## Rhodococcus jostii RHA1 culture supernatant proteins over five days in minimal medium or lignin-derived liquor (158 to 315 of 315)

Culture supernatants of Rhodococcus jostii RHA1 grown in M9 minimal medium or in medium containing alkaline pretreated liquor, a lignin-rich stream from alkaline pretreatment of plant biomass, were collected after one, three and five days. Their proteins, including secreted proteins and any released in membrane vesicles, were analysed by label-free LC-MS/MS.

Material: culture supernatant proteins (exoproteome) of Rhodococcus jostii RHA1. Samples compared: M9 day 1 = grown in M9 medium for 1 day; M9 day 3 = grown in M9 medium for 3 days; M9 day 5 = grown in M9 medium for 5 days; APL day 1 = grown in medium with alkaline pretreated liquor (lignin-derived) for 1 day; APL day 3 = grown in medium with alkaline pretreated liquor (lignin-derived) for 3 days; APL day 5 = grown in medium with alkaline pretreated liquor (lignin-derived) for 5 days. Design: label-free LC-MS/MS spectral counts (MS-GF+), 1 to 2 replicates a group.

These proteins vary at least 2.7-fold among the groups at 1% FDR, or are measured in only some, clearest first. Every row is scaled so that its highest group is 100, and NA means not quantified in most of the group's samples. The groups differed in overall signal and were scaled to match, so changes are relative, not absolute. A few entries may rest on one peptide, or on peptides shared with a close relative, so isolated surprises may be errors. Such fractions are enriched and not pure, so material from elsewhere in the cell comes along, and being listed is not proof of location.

| id | description | M9 day 1 | M9 day 3 | M9 day 5 | APL day 1 | APL day 3 | APL day 5 |
| --- | --- | --- | --- | --- | --- | --- | --- |
| RHA1_ro01031 | histidinol dehydrogenase | 100 | 71 | 47 | 9 | 53 | 33 |
| RHA1_ro07256 | NADH dehydrogenase | 50 | 100 | 83 | 11 | 32 | 46 |
| rplA | Large ribosomal subunit protein uL1 | 19 | 100 | 79 | 46 | 43 | 58 |
| RHA1_ro05670 | G5 domain-containing protein | 22 | 11 | 11 | 100 | 77 | 43 |
| RHA1_ro03996 | Uncharacterized protein | 20 | 100 | 69 | 14 | 18 | 37 |
| RHA1_ro03441 | peptidoglycan glycosyltransferase | 18 | 30 | 33 | 77 | 100 | 74 |
| RHA1_ro05482 | possible protease | 19 | 13 | 15 | 100 | 85 | 41 |
| RHA1_ro04353 | DNA topoisomerase I | 16 | 92 | 100 | 28 | 54 | 54 |
| RHA1_ro06096 | acetyl-CoA carboxylase biotin carboxylase subunit | 100 | 14 | 11 | NA | NA | NA |
| RHA1_ro04053 | UDP-galactopyranose mutase | 57 | 75 | 100 | 17 | 23 | 25 |
| pyrB | Aspartate carbamoyltransferase catalytic subunit | 47 | 63 | 100 | 11 | 17 | 31 |
| RHA1_ro05951 | 1-pyrroline-5-carboxylate dehydrogenase | 37 | 39 | 56 | NA | 10 | 100 |
| RHA1_ro11088 | Lsr2 DNA-binding domain-containing protein | 9 | 76 | 59 | 18 | 100 | 76 |
| RHA1_ro04459 | probable transcriptional regulator, CarD family | 95 | 100 | 97 | 28 | 24 | 20 |
| rpsQ | Small ribosomal subunit protein uS17 | 47 | 77 | 100 | 15 | 31 | 28 |
| RHA1_ro04818 | oligopeptidase B | 100 | 56 | 35 | 9 | 12 | 15 |
| RHA1_ro01581 | NAD(P) transhydrogenase beta subunit | 33 | 92 | 100 | 13 | 15 | 26 |
| RHA1_ro00162 | probable modulator of DNA gyrase protein, TldD | 100 | 97 | 63 | NA | 28 | 12 |
| RHA1_ro05203 | butyryl-CoA dehydrogenase | 24 | 12 | 12 | 100 | 56 | 49 |
| RHA1_ro04225 | 2-isopropylmalate synthase | 100 | 46 | 26 | 11 | 15 | 8 |
| RHA1_ro07152 | carbamoyl-phosphate synthase large subunit | 100 | 30 | 19 | 19 | 13 | 17 |
| leuS | Leucine--tRNA ligase | 100 | 65 | 43 | 96 | 16 | 19 |
| RHA1_ro01155 | DUF4191 domain-containing protein | 33 | 100 | 85 | 11 | 35 | 75 |
| RHA1_ro05467 | Peptidase S9 prolyl oligopeptidase catalytic domain-containing protein | 100 | 24 | 18 | NA | 9 | NA |
| RHA1_ro04583 | YNCE-like beta-propeller domain-containing protein | 11 | 14 | 12 | 84 | 100 | 72 |
| RHA1_ro01131 | probable ubiquinol-cytochrome c reductase cytochrome c subunit | 12 | 38 | 35 | NA | 54 | 100 |
| RHA1_ro01067 | Deazaflavin-dependent oxidoreductase, nitroreductase family | 100 | 72 | 95 | 19 | 15 | 12 |
| RHA1_ro00953 | acetylornithine transaminase/ succinyldiaminopimelate transaminase | 100 | 57 | 39 | 14 | 78 | 63 |
| RHA1_ro00859 | methionine synthase | 100 | 20 | 15 | 19 | 10 | NA |
| RHA1_ro10047 | Type II secretion system protein GspF domain-containing protein | 11 | 69 | 100 | NA | NA | NA |
| RHA1_ro06057 | probable 1,3-propanediol dehydrogenase | 100 | 31 | 26 | 26 | 20 | 22 |
| RHA1_ro05190 | DUF3068 domain-containing protein | 19 | 81 | 87 | 18 | 55 | 100 |
| RHA1_ro04326 | possible protease | 13 | 24 | 30 | 62 | 100 | 54 |
| infB | Translation initiation factor IF-2 | 19 | 100 | 85 | 42 | 92 | 69 |
| RHA1_ro07184 | glucose-6-phosphate 1-dehydrogenase | 100 | 65 | 96 | 16 | 23 | 31 |
| sepF | Cell division protein SepF | 91 | 100 | 93 | 32 | 24 | 11 |
| RHA1_ro01334 | probable 3-oxoacid CoA-transferase alpha subunit | 14 | NA | NA | 88 | 100 | 42 |
| RHA1_ro03717 | glutamate synthase large subunit | 100 | 70 | 57 | 13 | 22 | 20 |
| RHA1_ro08235 | Lsr2 DNA-binding domain-containing protein | 38 | 88 | 100 | 11 | 23 | 13 |
| RHA1_ro01433 | tRNA nucleotidyltransferase | 100 | 72 | 82 | 16 | 13 | 23 |
| RHA1_ro02368 | phosphogluconate dehydratase | 88 | 100 | 79 | 19 | 53 | 34 |
| RHA1_ro02339 | probable NADPH:quinone reductase | 14 | 27 | 16 | 100 | 88 | 71 |
| RHA1_ro06039 | Lipoprotein | 16 | 17 | 17 | 78 | 100 | 92 |
| RHA1_ro02408 | possible bacteriocin protein | 100 | 61 | 37 | 15 | 14 | 23 |
| RHA1_ro05024 | reductase | 42 | 21 | 12 | 100 | 46 | 29 |
| RHA1_ro08491 | GmrSD restriction endonucleases C-terminal domain-containing protein | 23 | 23 | 19 | 83 | 100 | 79 |
| RHA1_ro05109 | possible protein kinase | NA | 14 | 33 | 38 | 91 | 100 |
| RHA1_ro11210 | probable copper-exporting ATPase | NA | 81 | 100 | NA | NA | 12 |
| RHA1_ro01251 | ferredoxin--nitrite reductase | 34 | 100 | 90 | NA | 16 | 19 |
| RHA1_ro01891 | deoxyribonuclease IV | 50 | 54 | 100 | NA | 12 | 16 |
| rpsT | Small ribosomal subunit protein bS20 | 22 | 23 | 20 | 89 | 79 | 100 |
| RHA1_ro03726 | ABM domain-containing protein | 50 | 100 | 84 | 24 | 12 | 15 |
| RHA1_ro02047 | acyl-CoA oxidase | 100 | 80 | 72 | 13 | 46 | 43 |
| RHA1_ro00571 | Cupin type-2 domain-containing protein | 35 | 47 | 100 | NA | NA | 13 |
| RHA1_ro05181 | Secreted protein | 20 | 52 | 52 | 36 | 100 | 100 |
| RHA1_ro04126 | S-formylglutathione hydrolase FrmB | 22 | 34 | 43 | 32 | 95 | 100 |
| RHA1_ro00676 | Peptidase | NA | NA | NA | 13 | 100 | 77 |
| RHA1_ro05537 | Uncharacterized protein | 42 | 100 | 98 | NA | 13 | 30 |
| RHA1_ro04420 | lysine--tRNA ligase | 85 | 22 | 23 | 100 | NA | 12 |
| mshC | L-cysteine:1D-myo-inositol 2-amino-2-deoxy-alpha-D-glucopyranoside ligase | 100 | 14 | 30 | 100 | 40 | 44 |
| RHA1_ro05928 | Secreted protein | 14 | 31 | 36 | 58 | 98 | 100 |
| RHA1_ro11262 | Uncharacterized protein | 77 | 100 | 68 | 35 | 18 | 17 |
| RHA1_ro01539 | 3-hydroxyisobutyrate dehydrogenase | 100 | 17 | 17 | 48 | 35 | 39 |
| RHA1_ro03390 | possible butyryl-CoA dehydrogenase | 32 | 39 | 12 | 45 | 67 | 100 |
| RHA1_ro06262 | dihydrolipoyl dehydrogenase | 83 | 74 | 100 | 37 | 23 | 29 |
| RHA1_ro06202 | GMP synthase (glutamine-hydrolyzing)/ GMP synthase | 100 | 29 | 38 | 93 | 38 | 14 |
| RHA1_ro02052 | hydroxymethylbilane synthase | 100 | 61 | 72 | 67 | 18 | 17 |
| RHA1_ro07243 | IMP dehydrogenase | 100 | 92 | 66 | NA | 13 | 16 |
| tpiA | Triosephosphate isomerase | 43 | 79 | 100 | 20 | 37 | 45 |
| RHA1_ro05155 | probable penicillin-binding protein | 25 | 14 | 20 | 36 | 100 | 64 |
| RHA1_ro05626 | MspA protein | 24 | 26 | 35 | 72 | 100 | 78 |
| RHA1_ro03275 | alkyl hydroperoxide reductase | 34 | 23 | 22 | 100 | 50 | 45 |
| RHA1_ro05536 | fructose-bisphosphate aldolase | 66 | 64 | 100 | 29 | 21 | 27 |
| RHA1_ro11207 | DUF305 domain-containing protein | 14 | 60 | 58 | 14 | 66 | 100 |
| RHA1_ro01380 | Uncharacterized protein | 25 | 15 | 16 | 100 | 62 | 43 |
| RHA1_ro06501 | DNA-binding protein | 26 | 77 | 70 | 68 | 90 | 100 |
| RHA1_ro04732 | Ferritin-like domain-containing protein | 21 | 72 | 74 | 75 | 85 | 100 |
| RHA1_ro02369 | glucose-6-phosphate 1-dehydrogenase | 100 | 49 | 44 | 31 | 29 | 19 |
| RHA1_ro01137 | probable cytochrome c oxidase subunit II | 24 | 75 | 57 | 40 | 73 | 100 |
| RHA1_ro06748 | hypothetical protein | 28 | 100 | 85 | 19 | 28 | 35 |
| RHA1_ro05879 | probable GTP binding protein | 97 | 23 | 17 | 100 | 74 | 16 |
| RHA1_ro10317 | 3-hydroxyacyl-CoA dehydrogenase | 38 | 21 | 16 | 41 | 72 | 100 |
| thrS | Threonine--tRNA ligase | 100 | 91 | 64 | 20 | 32 | 37 |
| RHA1_ro02439 | Luciferase-like domain-containing protein | 24 | 20 | 37 | 100 | 86 | 82 |
| RHA1_ro04193 | Aminotransferase | 61 | 85 | 100 | 20 | 26 | 35 |
| hemL | Glutamate-1-semialdehyde 2,1-aminomutase | 39 | 19 | 19 | 100 | 76 | 80 |
| metK | S-adenosylmethionine synthase | 100 | 74 | 100 | 43 | 31 | 27 |
| RHA1_ro04065 | polyketide synthase | 94 | 100 | 66 | 22 | 38 | 38 |
| RHA1_ro04000 | short chain dehydrogenase | 30 | 33 | 23 | 82 | 85 | 100 |
| RHA1_ro06896 | protein-export membrane protein | 18 | 70 | 87 | 29 | 88 | 100 |
| rpsO | Small ribosomal subunit protein uS15 | 47 | 100 | 96 | 18 | 45 | 38 |
| leuB | 3-isopropylmalate dehydrogenase | 73 | 70 | 100 | 30 | 22 | 27 |
| RHA1_ro02141 | prolyl oligopeptidase | 100 | 20 | 21 | NA | NA | NA |
| RHA1_ro01111 | protein kinase | 16 | 24 | 21 | 43 | 91 | 100 |
| rplR | Large ribosomal subunit protein uL18 | 100 | 97 | 98 | 27 | 29 | 32 |
| RHA1_ro04426 | osmotically inducible protein C, OsmC | 100 | 69 | 81 | 25 | 19 | 23 |
| RHA1_ro01405 | glutamate dehydrogenase (NADP+) | 88 | 75 | 81 | 100 | 44 | 18 |
| RHA1_ro02121 | 3-hydroxybutyryl-CoA dehydrogenase | 19 | 25 | 18 | 33 | 100 | 89 |
| RHA1_ro05986 | citrate (pro-3S)-lyase beta subunit | 58 | 82 | 100 | 19 | 20 | 48 |
| RHA1_ro01195 | DUF3052 domain-containing protein | 64 | 97 | 100 | 18 | 34 | 25 |
| RHA1_ro00933 | SteA-like C-terminal domain-containing protein | 38 | 100 | 94 | 19 | 46 | 96 |
| RHA1_ro07196 | FeS assembly protein | 100 | 41 | 50 | 52 | 19 | 24 |
| RHA1_ro03449 | probable peptidoglycan glycosyltransferase | 18 | 61 | 71 | 61 | 100 | 69 |
| RHA1_ro03644 | Peptidoglycan lipid II flippase | 41 | 67 | 56 | 21 | 100 | 99 |
| RHA1_ro04543 | succinate-semialdehyde dehydrogenase (NAD(P)+) | 100 | 62 | 51 | 39 | 25 | 20 |
| RHA1_ro01132 | probable ubiquinol-cytochrome c reductase iron-sulfur subunit | 22 | 66 | 70 | 28 | 70 | 100 |
| RHA1_ro06134 | 50S ribosomal protein L4 | 70 | 100 | 81 | 25 | 39 | 41 |
| RHA1_ro05199 | 3-oxoacyl-[acyl-carrier-protein] reductase | 19 | 36 | 28 | 99 | 91 | 100 |
| RHA1_ro01457 | probable myosin | 47 | 25 | 44 | 93 | 80 | 100 |
| RHA1_ro06796 | adenosylmethionine-8-amino-7-oxononanoate transaminase | 69 | 74 | 100 | 20 | 47 | 40 |
| hemE | Uroporphyrinogen decarboxylase | 21 | 21 | 18 | 28 | 100 | 89 |
| RHA1_ro05632 | UTP--glucose-1-phosphate uridylyltransferase | 100 | 21 | 23 | 31 | 24 | 18 |
| RHA1_ro05118 | probable neprilysin | 100 | 30 | 31 | 31 | 26 | 22 |
| RHA1_ro10043 | SAF domain-containing protein | 41 | 77 | 100 | NA | 40 | 23 |
| rplF | Large ribosomal subunit protein uL6 | 53 | 100 | 81 | 32 | 29 | 38 |
| RHA1_ro06489 | phosphoglycerate dehydrogenase | 61 | 33 | 28 | 100 | 22 | 21 |
| RHA1_ro04051 | probable stage II sporulation protein | 26 | 38 | 44 | 30 | 90 | 100 |
| efp | Elongation factor P | 89 | 100 | 100 | 27 | 50 | 24 |
| rplX | Large ribosomal subunit protein uL24 | 35 | 77 | 100 | 21 | 28 | 38 |
| secA | Protein translocase subunit SecA | 26 | 100 | 85 | 39 | 40 | 48 |
| RHA1_ro02064 | Uncharacterized protein | 38 | 87 | 98 | 24 | 83 | 100 |
| ilvC | Ketol-acid reductoisomerase (NADP(+)) | 61 | 33 | 27 | 100 | 40 | 26 |
| RHA1_ro06757 | possible phage shock protein | 32 | 49 | 69 | 100 | 91 | 91 |
| RHA1_ro06809 | UDP-galactose 4-epimerase | 100 | 39 | 23 | 54 | 60 | 54 |
| RHA1_ro02104 | Heparin-binding hemagglutinin | 38 | 71 | 100 | 27 | 42 | 42 |
| RHA1_ro05579 | phosphoribosylaminoimidazolecarboxamide formyltransferase/ IMP cyclohydrolase | 100 | 30 | 24 | 61 | 33 | 36 |
| RHA1_ro05568 | succinate-semialdehyde dehydrogenase (NAD(P)+) | 51 | 57 | 100 | 25 | 38 | 39 |
| RHA1_ro04077 | short chain dehydrogenase | 27 | 80 | 79 | 60 | 100 | 85 |
| RHA1_ro05865 | fructose-bisphosphatase, class II | 100 | 70 | 87 | 67 | 38 | 33 |
| RHA1_ro05841 | probable beta-ketoadipyl CoA thiolase | 100 | 52 | 58 | 28 | 29 | 35 |
| pgk | Phosphoglycerate kinase | 100 | 47 | 49 | 64 | 43 | 31 |
| RHA1_ro04028 | probable ferritin | 25 | 44 | 49 | 73 | 74 | 100 |
| rbfA | Ribosome-binding factor A | 100 | 88 | 95 | 68 | 30 | 26 |
| RHA1_ro03689 | Uncharacterized protein | 44 | 100 | 85 | 28 | 37 | 46 |
| RHA1_ro03892 | acetyl-CoA C-acetyltransferase | 100 | 33 | 26 | NA | NA | NA |
| RHA1_ro01012 | tryptophan synthase alpha subunit | 73 | 37 | 29 | 100 | 86 | 80 |
| RHA1_ro00108 | Cutinase | NA | 29 | 54 | 29 | 90 | 100 |
| RHA1_ro06610 | probable glutathione-disulfide reductase | 96 | 80 | 100 | 28 | 29 | 27 |
| RHA1_ro01157 | glutamate--ammonia ligase | 100 | 84 | 83 | 38 | 33 | 52 |
| rpsL | Small ribosomal subunit protein uS12 | 71 | 100 | 89 | 31 | 35 | 44 |
| trpC | Indole-3-glycerol phosphate synthase | 45 | 27 | 26 | 100 | 80 | 59 |
| RHA1_ro07177 | glyceraldehyde 3-phosphate dehydrogenase | 65 | 76 | 100 | 33 | 40 | 51 |
| RHA1_ro04291 | aspartate kinase | 100 | 81 | 78 | 97 | 54 | 28 |
| RHA1_ro06482 | Oxidoreductase | 31 | 100 | 100 | NA | 31 | 67 |
| RHA1_ro04292 | aspartate-semialdehyde dehydrogenase | 100 | 32 | 33 | 84 | 53 | 56 |
| clpP2 | ATP-dependent Clp protease proteolytic subunit 2 | 73 | 80 | 100 | 27 | 29 | 39 |
| RHA1_ro03674 | DNA topoisomerase subunit B | 28 | 65 | 46 | 83 | 97 | 100 |
| RHA1_ro00971 | DoxX protein | 45 | 95 | 100 | 34 | 46 | 40 |
| RHA1_ro04309 | catalase | 68 | 32 | 46 | 88 | 100 | 92 |
| RHA1_ro04589 | probable 2,5-diketo-D-gluconate reductase | 100 | 76 | 49 | 44 | 37 | 29 |
| RHA1_ro03681 | possible proline rich protein | 35 | 94 | 100 | 37 | 71 | 80 |
| RHA1_ro00892 | probable M20 peptidase | 100 | 64 | 77 | 32 | 33 | 50 |
| RHA1_ro05843 | probable cystathionine beta-synthase | 100 | 48 | 44 | 50 | 41 | 30 |
| prcB | Proteasome subunit beta | 79 | 74 | 100 | 83 | 31 | 48 |
| RHA1_ro01485 | transcription termination factor Rho | 36 | 100 | 87 | 40 | 68 | 77 |
| RHA1_ro01085 | cell division protein, FtsZ | 100 | 38 | 31 | 71 | 32 | 38 |
| RHA1_ro03447 | possible myo-inositol-1-phosphate synthase | 98 | 82 | 100 | 68 | 44 | 37 |
| pnp | Polyribonucleotide nucleotidyltransferase | 100 | 76 | 55 | 38 | 36 | 43 |